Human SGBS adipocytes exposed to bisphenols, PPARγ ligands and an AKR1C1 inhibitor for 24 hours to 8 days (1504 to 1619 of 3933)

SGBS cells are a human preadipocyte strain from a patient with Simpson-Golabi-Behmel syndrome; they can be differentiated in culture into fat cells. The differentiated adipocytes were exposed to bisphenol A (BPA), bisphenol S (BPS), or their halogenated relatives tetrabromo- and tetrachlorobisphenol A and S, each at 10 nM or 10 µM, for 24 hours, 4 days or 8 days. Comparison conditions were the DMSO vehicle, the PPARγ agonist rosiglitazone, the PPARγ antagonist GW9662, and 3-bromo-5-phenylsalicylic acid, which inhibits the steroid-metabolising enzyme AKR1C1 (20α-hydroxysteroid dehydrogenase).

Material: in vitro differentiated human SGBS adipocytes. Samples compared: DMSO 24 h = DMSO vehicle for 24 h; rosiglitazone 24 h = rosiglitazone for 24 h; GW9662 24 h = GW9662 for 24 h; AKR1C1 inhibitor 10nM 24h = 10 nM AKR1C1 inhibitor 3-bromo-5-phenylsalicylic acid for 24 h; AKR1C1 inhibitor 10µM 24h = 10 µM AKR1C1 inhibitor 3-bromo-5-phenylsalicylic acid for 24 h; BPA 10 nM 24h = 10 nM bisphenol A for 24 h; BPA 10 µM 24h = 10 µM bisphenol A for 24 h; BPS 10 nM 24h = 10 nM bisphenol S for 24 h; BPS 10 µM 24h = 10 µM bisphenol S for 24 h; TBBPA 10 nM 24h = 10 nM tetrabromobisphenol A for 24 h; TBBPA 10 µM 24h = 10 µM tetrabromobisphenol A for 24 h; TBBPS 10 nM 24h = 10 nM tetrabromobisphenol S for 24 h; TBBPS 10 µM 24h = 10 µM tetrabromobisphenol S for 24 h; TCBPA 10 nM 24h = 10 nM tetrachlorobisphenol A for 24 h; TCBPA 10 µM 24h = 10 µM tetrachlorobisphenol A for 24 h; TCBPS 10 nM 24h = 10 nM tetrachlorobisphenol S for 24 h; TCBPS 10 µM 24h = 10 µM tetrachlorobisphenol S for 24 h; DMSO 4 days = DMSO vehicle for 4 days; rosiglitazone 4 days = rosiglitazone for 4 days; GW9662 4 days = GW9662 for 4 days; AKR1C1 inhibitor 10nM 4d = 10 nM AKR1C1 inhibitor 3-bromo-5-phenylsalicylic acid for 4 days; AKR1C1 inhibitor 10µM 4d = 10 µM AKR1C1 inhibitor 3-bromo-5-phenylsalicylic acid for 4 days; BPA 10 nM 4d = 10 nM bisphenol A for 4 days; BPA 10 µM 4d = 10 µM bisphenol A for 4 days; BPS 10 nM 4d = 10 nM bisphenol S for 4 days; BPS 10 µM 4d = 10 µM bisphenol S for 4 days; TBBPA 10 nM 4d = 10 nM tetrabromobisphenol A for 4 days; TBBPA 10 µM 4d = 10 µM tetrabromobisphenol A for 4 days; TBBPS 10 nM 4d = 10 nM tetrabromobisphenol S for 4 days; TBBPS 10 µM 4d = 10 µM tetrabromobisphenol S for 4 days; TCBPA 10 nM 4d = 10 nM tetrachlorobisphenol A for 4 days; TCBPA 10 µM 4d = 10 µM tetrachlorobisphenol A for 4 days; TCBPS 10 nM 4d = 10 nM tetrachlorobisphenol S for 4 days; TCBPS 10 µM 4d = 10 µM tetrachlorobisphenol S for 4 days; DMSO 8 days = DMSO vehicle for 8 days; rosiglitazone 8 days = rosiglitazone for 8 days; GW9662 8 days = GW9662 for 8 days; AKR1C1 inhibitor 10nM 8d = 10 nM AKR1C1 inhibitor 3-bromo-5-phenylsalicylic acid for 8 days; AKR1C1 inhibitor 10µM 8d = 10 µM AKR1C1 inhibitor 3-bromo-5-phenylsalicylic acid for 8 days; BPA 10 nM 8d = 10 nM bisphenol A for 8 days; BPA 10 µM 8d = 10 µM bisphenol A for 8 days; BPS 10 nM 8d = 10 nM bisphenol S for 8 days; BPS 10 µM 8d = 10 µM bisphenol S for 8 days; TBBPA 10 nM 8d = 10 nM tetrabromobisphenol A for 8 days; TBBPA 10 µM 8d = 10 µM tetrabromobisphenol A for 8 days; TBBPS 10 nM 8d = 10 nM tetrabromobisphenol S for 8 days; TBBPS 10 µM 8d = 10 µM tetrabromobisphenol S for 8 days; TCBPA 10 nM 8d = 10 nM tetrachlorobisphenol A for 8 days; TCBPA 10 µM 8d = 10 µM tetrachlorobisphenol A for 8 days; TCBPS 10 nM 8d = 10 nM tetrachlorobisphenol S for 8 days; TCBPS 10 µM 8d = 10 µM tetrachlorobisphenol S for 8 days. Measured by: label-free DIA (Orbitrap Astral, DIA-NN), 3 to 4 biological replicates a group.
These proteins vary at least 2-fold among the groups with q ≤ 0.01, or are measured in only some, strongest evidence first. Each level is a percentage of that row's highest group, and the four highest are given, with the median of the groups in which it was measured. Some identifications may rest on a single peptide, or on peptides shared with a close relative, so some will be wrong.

gene,accession,description,levels
RAB2B,Q8WUD1,Ras-related protein Rab-2B,"rosiglitazone 8 days (100), rosiglitazone 4 days (87), DMSO 24 h (82), BPS 10 µM 24h (79), median of 51 (69)"
EHD1,Q9H4M9,EH domain-containing protein 1,"TBBPS 10 µM 8d (100), rosiglitazone 8 days (89), TBBPS 10 µM 4d (83), TCBPS 10 µM 8d (83), median of 51 (57)"
HNRNPA3,P51991,Heterogeneous nuclear ribonucleoprotein A3,"AKR1C1 inhibitor 10nM 24h (100), AKR1C1 inhibitor 10µM 24h (97), TBBPA 10 µM 8d (88), rosiglitazone 24 h (83), median of 51 (59)"
COPZ2,Q9P299,Coatomer subunit zeta-2,"TBBPA 10 µM 8d (100), TCBPA 10 µM 4d (93), TBBPA 10 µM 4d (90), TCBPA 10 µM 8d (87), median of 51 (63)"
AKT2,P31751,RAC-beta serine/threonine-protein kinase,"TBBPS 10 µM 8d (100), AKR1C1 inhibitor 10µM 8d (98), TCBPS 10 µM 8d (97), AKR1C1 inhibitor 10µM 4d (93), median of 51 (84)"
EEPD1,Q7L9B9,Endonuclease/exonuclease/phosphatase family domain-containing protein 1,"AKR1C1 inhibitor 10nM 8d (100), BPA 10 µM 8d (90), TBBPA 10 nM 8d (89), TBBPS 10 nM 8d (88), median of 51 (62)"
PC,P11498,"Pyruvate carboxylase, mitochondrial","TCBPS 10 nM 8d (100), TBBPS 10 nM 8d (98), TCBPA 10 nM 8d (97), BPS 10 µM 8d (96), median of 51 (71)"
TUBA1A,Q71U36,Tubulin alpha-1A chain,"DMSO 8 days (100), GW9662 4 days (92), DMSO 24 h (84), GW9662 24 h (82), median of 51 (36)"
NPM1,P06748,Nucleophosmin,"BPA 10 nM 24h (100), rosiglitazone 24 h (96), AKR1C1 inhibitor 10nM 24h (96), BPS 10 µM 24h (93), median of 51 (62)"
AKR1C3,P42330,Aldo-keto reductase family 1 member C3,"BPS 10 µM 8d (100), TCBPS 10 µM 8d (79), DMSO 8 days (78), TCBPA 10 nM 8d (75), median of 51 (55)"
SCO1,O75880,"Protein SCO1 homolog, mitochondrial","TCBPS 10 µM 8d (100), AKR1C1 inhibitor 10nM 8d (96), TBBPS 10 µM 8d (94), AKR1C1 inhibitor 10µM 8d (91), median of 51 (71)"
OGFOD1,Q8N543,Prolyl 3-hydroxylase OGFOD1,"TBBPA 10 µM 24h (100), TBBPA 10 µM 4d (99), TCBPA 10 µM 8d (97), TBBPA 10 µM 8d (92), median of 51 (54)"
RRAGB,Q5VZM2,Ras-related GTP-binding protein B,"TBBPA 10 µM 8d (100), TCBPA 10 µM 8d (81), TBBPA 10 µM 4d (62), TCBPA 10 µM 4d (62), median of 51 (51)"
CMTM6,Q9NX76,CKLF-like MARVEL transmembrane domain-containing protein 6,"TBBPA 10 µM 8d (100), BPA 10 µM 8d (72), AKR1C1 inhibitor 10nM 8d (72), TCBPA 10 µM 8d (64), median of 51 (44)"
PRRX1,P54821,Paired mesoderm homeobox protein 1,"TCBPA 10 µM 8d (100), TCBPA 10 µM 4d (67), TBBPA 10 µM 8d (62), TBBPA 10 µM 4d (55), median of 51 (39)"
SARAF,Q96BY9,Store-operated calcium entry-associated regulatory factor,"rosiglitazone 8 days (100), TBBPS 10 nM 24h (82), BPS 10 µM 8d (79), AKR1C1 inhibitor 10µM 8d (78), median of 51 (65)"
DOK1,Q99704,Docking protein 1,"TCBPA 10 µM 8d (100), TCBPA 10 µM 4d (93), DMSO 4 days (92), BPA 10 nM 8d (92), median of 51 (74)"
SARS1,P49591,"Serine--tRNA ligase, cytoplasmic","TBBPA 10 µM 8d (100), TCBPA 10 µM 8d (89), TBBPA 10 µM 4d (79), TCBPA 10 µM 4d (73), median of 51 (56)"
GOT2,P00505,"Aspartate aminotransferase, mitochondrial","TBBPA 10 µM 8d (100), TCBPA 10 µM 8d (80), BPA 10 µM 8d (71), AKR1C1 inhibitor 10µM 8d (70), median of 51 (58)"
TXNRD2,Q9NNW7,"Thioredoxin reductase 2, mitochondrial","rosiglitazone 8 days (100), TBBPS 10 µM 8d (78), TBBPA 10 µM 8d (75), BPS 10 µM 8d (74), median of 51 (60)"
TPD52L2,O43399,Tumor protein D54,"DMSO 24 h (100), BPS 10 µM 24h (85), rosiglitazone 24 h (85), TCBPS 10 nM 24h (84), median of 51 (69)"
PDHB,P11177,"Pyruvate dehydrogenase E1 component subunit beta, mitochondrial","TCBPS 10 µM 8d (100), rosiglitazone 8 days (97), TBBPS 10 µM 8d (94), BPS 10 µM 8d (93), median of 51 (77)"
RUFY3,Q7L099,Protein RUFY3,"TBBPA 10 µM 8d (100), TCBPA 10 µM 8d (93), TBBPS 10 nM 8d (81), BPS 10 µM 8d (80), median of 51 (66)"
ABHD15,Q6UXT9,Protein ABHD15,"rosiglitazone 8 days (100), TBBPS 10 µM 8d (93), TBBPS 10 µM 4d (85), rosiglitazone 4 days (85), median of 51 (63)"
ATG9A,Q7Z3C6,Autophagy-related protein 9A,"AKR1C1 inhibitor 10nM 8d (100), GW9662 4 days (92), GW9662 8 days (92), TBBPS 10 nM 4d (91), median of 51 (78)"
FAM174A,Q8TBP5,Membrane protein FAM174A,"DMSO 24 h (100), TBBPA 10 µM 24h (98), TBBPA 10 µM 8d (95), TCBPS 10 µM 24h (92), median of 51 (69)"
FECH,P22830,"Ferrochelatase, mitochondrial","TBBPA 10 µM 4d (100), rosiglitazone 8 days (98), TCBPA 10 µM 8d (95), TCBPA 10 µM 4d (94), median of 51 (68)"
WDR4,P57081,tRNA (guanine-N(7)-)-methyltransferase non-catalytic subunit WDR4,"rosiglitazone 24 h (100), GW9662 24 h (96), DMSO 24 h (92), TBBPS 10 nM 24h (89), median of 51 (61)"
CD36,P16671,Platelet glycoprotein 4,"TBBPA 10 µM 8d (100), BPS 10 nM 8d (62), BPA 10 µM 8d (61), AKR1C1 inhibitor 10µM 24h (60), median of 51 (52)"
SESN3,P58005,Sestrin-3,"DMSO 8 days (100), TBBPS 10 nM 8d (97), TCBPA 10 nM 8d (94), BPA 10 µM 24h (93), median of 50 (80)"
CYP51A1,Q16850,Lanosterol 14-alpha demethylase,"TCBPA 10 µM 4d (100), rosiglitazone 8 days (97), TBBPS 10 µM 4d (96), TCBPS 10 µM 4d (93), median of 51 (70)"
ABCB6,Q9NP58,ATP-binding cassette sub-family B member 6,"TBBPA 10 µM 8d (100), TCBPA 10 µM 8d (81), BPA 10 µM 8d (72), TCBPA 10 µM 4d (67), median of 51 (58)"
VMA21,Q3ZAQ7,Vacuolar ATPase assembly integral membrane protein VMA21,"TBBPA 10 µM 8d (100), TBBPS 10 µM 8d (92), rosiglitazone 4 days (90), TCBPS 10 µM 8d (83), median of 51 (64)"
ALDH2,P05091,"Aldehyde dehydrogenase, mitochondrial","GW9662 8 days (100), TCBPA 10 µM 8d (93), BPA 10 µM 8d (89), AKR1C1 inhibitor 10nM 8d (89), median of 51 (67)"
RGN,Q15493,Regucalcin,"TBBPS 10 nM 8d (100), TCBPS 10 nM 8d (98), TBBPA 10 nM 8d (95), TCBPA 10 nM 8d (93), median of 51 (60)"
FOXO3,O43524,Forkhead box protein O3,"TBBPA 10 nM 4d (100), TBBPS 10 nM 8d (99), BPA 10 nM 4d (92), TBBPS 10 nM 4d (92), median of 51 (74)"
KRTCAP2,Q8N6L1,Dolichyl-diphosphooligosaccharide--protein glycosyltransferase subunit KCP2,"TBBPA 10 µM 8d (100), TCBPA 10 µM 8d (79), TBBPA 10 µM 4d (69), TCBPA 10 µM 4d (68), median of 51 (44)"
SERPINF1,P36955,Pigment epithelium-derived factor,"TCBPS 10 µM 8d (100), TBBPA 10 µM 8d (99), rosiglitazone 4 days (82), TCBPS 10 µM 24h (77), median of 51 (67)"
GRB2,P62993,Growth factor receptor-bound protein 2,"TCBPS 10 µM 4d (100), TBBPS 10 µM 8d (93), AKR1C1 inhibitor 10µM 4d (89), BPS 10 µM 4d (86), median of 51 (68)"
TBCB,Q99426,Tubulin-folding cofactor B,"TBBPA 10 µM 8d (100), TCBPA 10 µM 8d (89), BPA 10 nM 4d (79), DMSO 8 days (79), median of 51 (67)"
DPY19L3,Q6ZPD9,Protein C-mannosyl-transferase DPY19L3,"GW9662 24 h (100), BPA 10 µM 24h (90), TCBPS 10 µM 24h (86), rosiglitazone 24 h (84), median of 51 (58)"
CALHM5,Q8N5C1,Calcium homeostasis modulator protein 5,"TBBPA 10 µM 8d (100), AKR1C1 inhibitor 10nM 8d (93), GW9662 8 days (88), BPA 10 nM 8d (84), median of 51 (64)"
PYROXD2,Q8N2H3,Pyridine nucleotide-disulfide oxidoreductase domain-containing protein 2,"BPA 10 µM 8d (100), TCBPA 10 µM 4d (96), AKR1C1 inhibitor 10nM 8d (93), BPS 10 nM 8d (93), median of 51 (67)"
ITM2B,Q9Y287,Integral membrane protein 2B,"rosiglitazone 8 days (100), TBBPA 10 µM 8d (95), TBBPS 10 µM 8d (91), AKR1C1 inhibitor 10µM 8d (80), median of 51 (59)"
MAST3,O60307,Microtubule-associated serine/threonine-protein kinase 3,"TCBPS 10 nM 8d (100), DMSO 8 days (99), TBBPS 10 nM 8d (99), BPA 10 nM 8d (98), median of 51 (77)"
CD63,P08962,CD63 antigen,"TBBPA 10 µM 8d (100), BPS 10 µM 24h (99), TBBPS 10 nM 24h (92), TCBPS 10 nM 24h (91), median of 51 (70)"
BGN,P21810,Biglycan,"TBBPA 10 µM 8d (100), AKR1C1 inhibitor 10nM 24h (68), BPA 10 nM 24h (66), TCBPA 10 µM 4d (66), median of 51 (51)"
MAN1A1,P33908,"Mannosyl-oligosaccharide 1,2-alpha-mannosidase IA","BPA 10 µM 8d (100), BPS 10 nM 8d (95), DMSO 24 h (94), BPA 10 µM 24h (94), median of 51 (78)"
ALS2CL,Q60I27,ALS2 C-terminal-like protein,"TBBPS 10 nM 8d (100), TBBPS 10 nM 4d (92), TCBPS 10 nM 8d (86), TBBPA 10 nM 8d (83), median of 30 (60)"
ACCS,Q96QU6,1-aminocyclopropane-1-carboxylate synthase-like protein 1,"TBBPA 10 nM 8d (100), BPS 10 µM 8d (99), TCBPS 10 nM 8d (93), AKR1C1 inhibitor 10nM 8d (92), median of 51 (77)"
AGL,P35573,Glycogen debranching enzyme,"TBBPS 10 nM 8d (100), BPA 10 nM 8d (98), DMSO 24 h (88), BPA 10 µM 8d (81), median of 51 (50)"
CPD,O75976,Carboxypeptidase D,"AKR1C1 inhibitor 10µM 24h (100), AKR1C1 inhibitor 10nM 8d (98), BPA 10 µM 8d (98), BPA 10 µM 4d (97), median of 51 (89)"
PPP4R3B,Q5MIZ7,Serine/threonine-protein phosphatase 4 regulatory subunit 3B,"TBBPS 10 nM 24h (100), TBBPS 10 µM 24h (98), TCBPS 10 µM 4d (93), TBBPS 10 µM 4d (91), median of 51 (75)"
SEPHS2,Q99611,"Selenide, water dikinase 2","TBBPA 10 µM 8d (100), TCBPA 10 µM 8d (84), TBBPA 10 µM 4d (72), TCBPA 10 µM 4d (67), median of 51 (53)"
MGST1,P10620,Microsomal glutathione S-transferase 1,"TCBPS 10 µM 8d (100), TCBPS 10 nM 8d (96), GW9662 8 days (95), BPS 10 µM 8d (95), median of 51 (66)"
RAB3B,P20337,Ras-related protein Rab-3B,"TBBPA 10 µM 8d (100), BPS 10 µM 24h (80), AKR1C1 inhibitor 10nM 24h (80), BPS 10 nM 24h (76), median of 51 (54)"
ERLEC1,Q96DZ1,Endoplasmic reticulum lectin 1,"TBBPA 10 µM 8d (100), TCBPA 10 µM 8d (75), TCBPA 10 µM 4d (65), TBBPA 10 µM 4d (64), median of 51 (51)"
TBX15,Q96SF7,T-box transcription factor TBX15,"TCBPA 10 µM 8d (100), TBBPA 10 µM 4d (92), TCBPA 10 µM 4d (86), TCBPA 10 nM 24h (64), median of 51 (38)"
MGLL,Q99685,Monoglyceride lipase,"rosiglitazone 8 days (100), TCBPS 10 µM 8d (89), BPS 10 µM 8d (80), TBBPS 10 µM 8d (77), median of 51 (58)"
TK2,O00142,"Thymidine kinase 2, mitochondrial","TCBPA 10 µM 8d (100), TBBPA 10 µM 8d (81), TCBPA 10 µM 4d (77), GW9662 8 days (75), median of 51 (60)"
RAB6C,Q9H0N0,Ras-related protein Rab-6C,"TBBPA 10 µM 8d (100), TBBPA 10 µM 24h (98), rosiglitazone 8 days (88), TBBPS 10 µM 24h (88), median of 51 (64)"
MEAK7,Q6P9B6,MTOR-associated protein MEAK7,"TBBPA 10 µM 8d (100), TCBPA 10 µM 8d (71), TCBPA 10 µM 4d (70), TBBPA 10 µM 4d (65), median of 51 (57)"
MRPS7,Q9Y2R9,Small ribosomal subunit protein uS7m,"TCBPS 10 µM 8d (100), AKR1C1 inhibitor 10µM 8d (99), rosiglitazone 4 days (96), TBBPS 10 µM 8d (95), median of 51 (84)"
GSTO1,P78417,Glutathione S-transferase omega-1,"TBBPA 10 µM 8d (100), TCBPA 10 µM 8d (79), TCBPA 10 µM 4d (67), TBBPA 10 µM 4d (66), median of 51 (54)"
SLC25A11,Q02978,Mitochondrial 2-oxoglutarate/malate carrier protein,"TBBPA 10 µM 8d (100), rosiglitazone 8 days (73), TCBPA 10 µM 8d (73), AKR1C1 inhibitor 10µM 8d (72), median of 51 (56)"
DPM1,O60762,Dolichol-phosphate mannosyltransferase subunit 1,"TBBPA 10 µM 8d (100), TCBPA 10 µM 8d (73), TBBPA 10 µM 4d (65), TCBPA 10 µM 4d (63), median of 51 (51)"
STAT5B,P51692,Signal transducer and activator of transcription 5B,"TBBPS 10 nM 8d (100), TCBPA 10 nM 8d (100), TBBPS 10 nM 4d (100), TBBPA 10 nM 8d (100), median of 51 (87)"
ACTG2,P63267,"Actin, gamma-enteric smooth muscle","AKR1C1 inhibitor 10nM 24h (100), BPS 10 nM 24h (91), BPA 10 nM 24h (89), TBBPA 10 nM 24h (88), median of 51 (71)"
COL6A3,P12111,Collagen alpha-3(VI) chain,"TCBPA 10 µM 4d (100), BPS 10 nM 8d (95), BPA 10 nM 8d (92), AKR1C1 inhibitor 10nM 24h (91), median of 51 (80)"
UQCC5,Q8WVI0,Ubiquinol-cytochrome c reductase complex assembly factor 5,"TCBPA 10 µM 8d (100), TCBPA 10 µM 4d (100), TBBPA 10 µM 8d (100), TBBPA 10 µM 4d (90), median of 51 (52)"
BET1L,Q9NYM9,BET1-like protein,"rosiglitazone 24 h (100), TBBPA 10 µM 8d (99), BPS 10 µM 24h (94), AKR1C1 inhibitor 10µM 24h (92), median of 51 (72)"
MRPS16,Q9Y3D3,Small ribosomal subunit protein bS16m,"TCBPS 10 µM 8d (100), TBBPS 10 µM 4d (94), TCBPS 10 µM 4d (91), TBBPS 10 µM 8d (88), median of 51 (72)"
NDUFAF2,Q8N183,NADH dehydrogenase [ubiquinone] 1 alpha subcomplex assembly factor 2,"TBBPA 10 µM 8d (100), TCBPA 10 µM 8d (100), TBBPA 10 µM 4d (94), TCBPA 10 µM 4d (93), median of 51 (66)"
GPC4,O75487,Glypican-4,"AKR1C1 inhibitor 10nM 8d (100), BPS 10 nM 8d (100), BPA 10 nM 8d (97), BPS 10 nM 4d (97), median of 51 (82)"
TEFM,Q96QE5,"Transcription elongation factor, mitochondrial","rosiglitazone 8 days (100), rosiglitazone 4 days (93), AKR1C1 inhibitor 10µM 8d (92), TCBPS 10 µM 8d (91), median of 51 (75)"
UBE2N,P61088,Ubiquitin-conjugating enzyme E2 N,"TBBPS 10 µM 4d (100), TCBPS 10 µM 4d (91), TBBPS 10 µM 8d (86), BPS 10 nM 4d (85), median of 51 (70)"
HAVCR2,Q8TDQ0,Hepatitis A virus cellular receptor 2,"BPA 10 nM 4d (100), TBBPA 10 nM 4d (95), DMSO 4 days (87), BPA 10 µM 4d (85), median of 51 (48)"
RAB13,P51153,Ras-related protein Rab-13,"rosiglitazone 8 days (100), TBBPS 10 µM 8d (87), TBBPS 10 µM 4d (87), rosiglitazone 4 days (86), median of 51 (73)"
BMPER,Q8N8U9,BMP-binding endothelial regulator protein,"TCBPA 10 µM 8d (100), BPS 10 nM 8d (98), TCBPA 10 µM 4d (94), BPA 10 µM 8d (94), median of 51 (71)"
GPX7,Q96SL4,Glutathione peroxidase 7,"BPS 10 µM 24h (100), TBBPA 10 µM 24h (100), AKR1C1 inhibitor 10nM 24h (97), DMSO 24 h (97), median of 51 (82)"
ATPAF1,Q5TC12,ATP synthase mitochondrial F1 complex assembly factor 1,"rosiglitazone 8 days (100), TBBPS 10 µM 8d (98), AKR1C1 inhibitor 10µM 8d (95), TCBPS 10 µM 8d (92), median of 51 (79)"
C4orf33,Q8N1A6,UPF0462 protein C4orf33,"TCBPA 10 nM 8d (100), TBBPS 10 nM 8d (91), AKR1C1 inhibitor 10nM 8d (89), BPS 10 nM 8d (88), median of 51 (63)"
ZFAND6,Q6FIF0,AN1-type zinc finger protein 6,"TBBPS 10 nM 24h (100), TBBPS 10 µM 24h (99), TCBPS 10 nM 24h (97), TBBPA 10 nM 24h (97), median of 51 (77)"
CCND1,P24385,G1/S-specific cyclin-D1,"TCBPA 10 µM 8d (100), DMSO 24 h (98), rosiglitazone 24 h (97), TCBPA 10 µM 4d (96), median of 51 (70)"
NOA1,Q8NC60,Nitric oxide-associated protein 1,"rosiglitazone 4 days (100), TCBPS 10 µM 4d (95), TBBPS 10 µM 4d (94), GW9662 4 days (90), median of 51 (79)"
LONP1,P36776,"Lon protease homolog, mitochondrial","TCBPA 10 µM 8d (100), TBBPA 10 µM 8d (86), rosiglitazone 8 days (85), TBBPA 10 µM 4d (79), median of 51 (56)"
MTFR1L,Q9H019,Mitochondrial fission regulator 1-like,"rosiglitazone 24 h (100), rosiglitazone 4 days (100), TBBPS 10 µM 4d (99), DMSO 24 h (98), median of 51 (82)"
PNKD,Q8N490,Probable thioesterase PNKD,"rosiglitazone 8 days (100), rosiglitazone 24 h (71), DMSO 24 h (68), rosiglitazone 4 days (61), median of 51 (42)"
RUSF1,Q96GQ5,RUS family member 1,"rosiglitazone 8 days (100), TCBPS 10 µM 8d (93), DMSO 24 h (91), TBBPS 10 µM 4d (89), median of 51 (76)"
YBX2,Q9Y2T7,Y-box-binding protein 2,"TCBPA 10 µM 8d (100), TBBPA 10 µM 8d (60), TCBPA 10 µM 4d (58), TBBPA 10 µM 4d (54), median of 51 (38)"
ATP6V0C,P27449,V-type proton ATPase 16 kDa proteolipid subunit c,"DMSO 24 h (100), AKR1C1 inhibitor 10µM 24h (98), GW9662 24 h (96), AKR1C1 inhibitor 10nM 24h (85), median of 51 (57)"
HDAC7,Q8WUI4,Histone deacetylase 7,"BPA 10 nM 8d (100), AKR1C1 inhibitor 10nM 8d (97), BPS 10 nM 8d (96), TCBPA 10 nM 8d (92), median of 51 (74)"
ABCC1,P33527,Multidrug resistance-associated protein 1,"BPA 10 µM 8d (100), TCBPS 10 nM 8d (98), DMSO 8 days (96), BPS 10 nM 8d (96), median of 51 (62)"
C1orf122,Q6ZSJ8,Uncharacterized protein C1orf122,"DMSO 24 h (100), TCBPS 10 nM 24h (94), rosiglitazone 24 h (91), TBBPS 10 nM 24h (88), median of 51 (55)"
APOE,P02649,Apolipoprotein E,"TBBPA 10 µM 8d (100), TCBPS 10 µM 8d (60), TCBPA 10 µM 8d (58), TBBPA 10 µM 4d (57), median of 51 (50)"
PCMTD1,Q96MG8,Protein-L-isoaspartate O-methyltransferase domain-containing protein 1,"TCBPA 10 µM 8d (100), TCBPS 10 nM 8d (99), TBBPA 10 nM 8d (97), AKR1C1 inhibitor 10nM 8d (95), median of 51 (73)"
PTCD3,Q96EY7,Small ribosomal subunit protein mS39,"TBBPS 10 µM 8d (100), TCBPS 10 µM 8d (99), rosiglitazone 4 days (97), AKR1C1 inhibitor 10µM 8d (96), median of 51 (86)"
MTMR10,Q9NXD2,Myotubularin-related protein 10,"rosiglitazone 24 h (100), DMSO 24 h (92), TBBPS 10 µM 24h (92), GW9662 24 h (92), median of 51 (73)"
CCDC127,Q96BQ5,Coiled-coil domain-containing protein 127,"DMSO 8 days (100), BPA 10 µM 8d (94), BPS 10 nM 8d (92), TBBPA 10 nM 8d (92), median of 51 (64)"
TTC39B,Q5VTQ0,Tetratricopeptide repeat protein 39B,"TBBPA 10 µM 8d (100), TCBPA 10 µM 8d (89), rosiglitazone 8 days (80), TCBPA 10 µM 4d (79), median of 51 (58)"
MRPS23,Q9Y3D9,Small ribosomal subunit protein mS23,"TCBPS 10 µM 8d (100), TBBPS 10 µM 8d (100), BPS 10 µM 8d (98), rosiglitazone 4 days (98), median of 51 (84)"
LDAF1,Q96B96,Lipid droplet assembly factor 1,"TBBPA 10 µM 8d (100), TCBPA 10 µM 8d (74), BPA 10 µM 8d (57), TCBPA 10 µM 4d (54), median of 51 (35)"
BDH2,Q9BUT1,Dehydrogenase/reductase SDR family member 6,"BPA 10 µM 8d (100), TCBPS 10 nM 8d (99), BPA 10 nM 8d (95), BPS 10 nM 8d (95), median of 51 (64)"
RBBP4,Q09028,Histone-binding protein RBBP4,"rosiglitazone 24 h (100), DMSO 24 h (96), DMSO 8 days (93), TBBPA 10 nM 24h (92), median of 51 (59)"
AKAP12,Q02952,A-kinase anchor protein 12,"AKR1C1 inhibitor 10nM 24h (100), rosiglitazone 24 h (99), TCBPS 10 µM 24h (97), DMSO 24 h (95), median of 51 (74)"
SLC49A4,Q96SL1,Solute carrier family 49 member 4,"BPA 10 µM 8d (100), TCBPA 10 nM 8d (84), TBBPA 10 µM 8d (83), TCBPA 10 µM 4d (83), median of 51 (65)"
STOML1,Q9UBI4,Stomatin-like protein 1,"rosiglitazone 8 days (100), AKR1C1 inhibitor 10µM 8d (100), AKR1C1 inhibitor 10µM 24h (98), TBBPS 10 µM 24h (98), median of 51 (77)"
SLC25A13,Q9UJS0,"Electrogenic aspartate/glutamate antiporter SLC25A13, mitochondrial","TBBPA 10 µM 8d (100), TBBPA 10 nM 8d (84), AKR1C1 inhibitor 10nM 8d (82), TCBPA 10 nM 8d (81), median of 51 (64)"
IPO5,O00410,Importin-5,"TBBPA 10 µM 8d (100), TCBPA 10 µM 8d (84), TCBPA 10 µM 4d (73), TBBPA 10 µM 4d (71), median of 51 (56)"
GORAB,Q5T7V8,RAB6-interacting golgin,"TBBPA 10 µM 8d (100), TCBPA 10 µM 8d (80), TBBPA 10 µM 4d (76), TCBPA 10 µM 4d (61), median of 51 (46)"
GBA1,P04062,Lysosomal acid glucosylceramidase,"TBBPA 10 µM 8d (100), TCBPS 10 nM 8d (73), BPA 10 nM 8d (73), TCBPA 10 µM 8d (72), median of 51 (55)"
GNB1L,Q9BYB4,Guanine nucleotide-binding protein subunit beta-like protein 1,"rosiglitazone 8 days (100), TBBPS 10 µM 8d (89), rosiglitazone 24 h (87), rosiglitazone 4 days (81), median of 51 (58)"
HSD17B11,Q8NBQ5,Estradiol 17-beta-dehydrogenase 11,"TBBPA 10 µM 8d (100), TCBPA 10 µM 8d (79), TCBPA 10 µM 4d (76), BPA 10 µM 8d (70), median of 51 (57)"
TP53INP2,Q8IXH6,Tumor protein p53-inducible nuclear protein 2,"AKR1C1 inhibitor 10µM 24h (100), TBBPA 10 nM 24h (100), AKR1C1 inhibitor 10nM 24h (98), TCBPS 10 nM 24h (95), median of 51 (65)"
SPATA20,Q8TB22,Spermatogenesis-associated protein 20,"BPA 10 µM 8d (100), TBBPA 10 nM 8d (98), BPS 10 nM 8d (98), TCBPS 10 nM 8d (98), median of 51 (71)"
PID1,Q7Z2X4,"PTB-containing, cubilin and LRP1-interacting protein","TCBPS 10 nM 8d (100), BPA 10 nM 8d (93), DMSO 8 days (91), BPA 10 µM 8d (90), median of 46 (56)"